Polar metabolites of human HT1080 fibrosarcoma cells under cystine and methionine deprivation

Human HT1080 fibrosarcoma cells, a standard model for ferroptosis, were grown for 10 h in complete medium, in medium lacking cystine, or in medium lacking both cystine and methionine, and their polar metabolites were measured by LC-MS. Cystine taken up from the medium is the main source of cysteine for glutathione, which protects membranes from lipid peroxidation. Methionine feeds S-adenosylmethionine (SAM), the universal methyl donor, and can also supply cysteine through the transsulfuration pathway via cystathionine. Contrary to the usual view of methionine as a backup cysteine source that guards against ferroptosis, the study found that during cystine deprivation methionine-derived SAM promotes ferroptosis by supporting methylation-dependent ubiquinone synthesis.

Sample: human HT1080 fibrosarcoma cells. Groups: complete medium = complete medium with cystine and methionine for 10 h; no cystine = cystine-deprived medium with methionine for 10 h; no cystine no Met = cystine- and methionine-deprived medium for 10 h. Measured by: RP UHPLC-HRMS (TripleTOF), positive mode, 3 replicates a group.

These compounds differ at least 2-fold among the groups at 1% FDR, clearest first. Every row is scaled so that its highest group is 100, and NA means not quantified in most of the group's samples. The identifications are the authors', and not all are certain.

• Methionine — complete medium = 62, no cystine = 100, no cystine no Met = <1
• Leucyl-Aspartate — complete medium = 5, no cystine = 100, no cystine no Met = 99
• Glutathione — complete medium = 100, no cystine = 5, no cystine no Met = 16
• gamma-Glutamylleucine — complete medium = 6, no cystine = 100, no cystine no Met = 96
• gamma-Glutamylisoleucine — complete medium = 11, no cystine = 99, no cystine no Met = 100
• Cystathionine — complete medium = 80, no cystine = 100, no cystine no Met = 4
• Cysteine — complete medium = 100, no cystine = 5, no cystine no Met = 7
• S-Adenosylmethionine — complete medium = 91, no cystine = 100, no cystine no Met = 9
• Glutamine — complete medium = 26, no cystine = 87, no cystine no Met = 100
• 5'-Methylthioadenosine — complete medium = 100, no cystine = 92, no cystine no Met = 22
• Threonine — complete medium = 43, no cystine = 66, no cystine no Met = 100
• 1-Methyladenosine — complete medium = 44, no cystine = 100, no cystine no Met = 94
• Alanine — complete medium = 39, no cystine = 70, no cystine no Met = 100

Removing cystine drops cysteine and glutathione to about a twentieth of their levels in complete medium. Leaving out methionine as well brings methionine itself to about a hundredth of its level in cystine-free medium, with SAM, cystathionine and 5'-methylthioadenosine falling with it. Gamma-glutamyl dipeptides rise strongly whenever cystine is missing, as expected when glutamate-cysteine ligase joins glutamate to other amino acids in the absence of cysteine.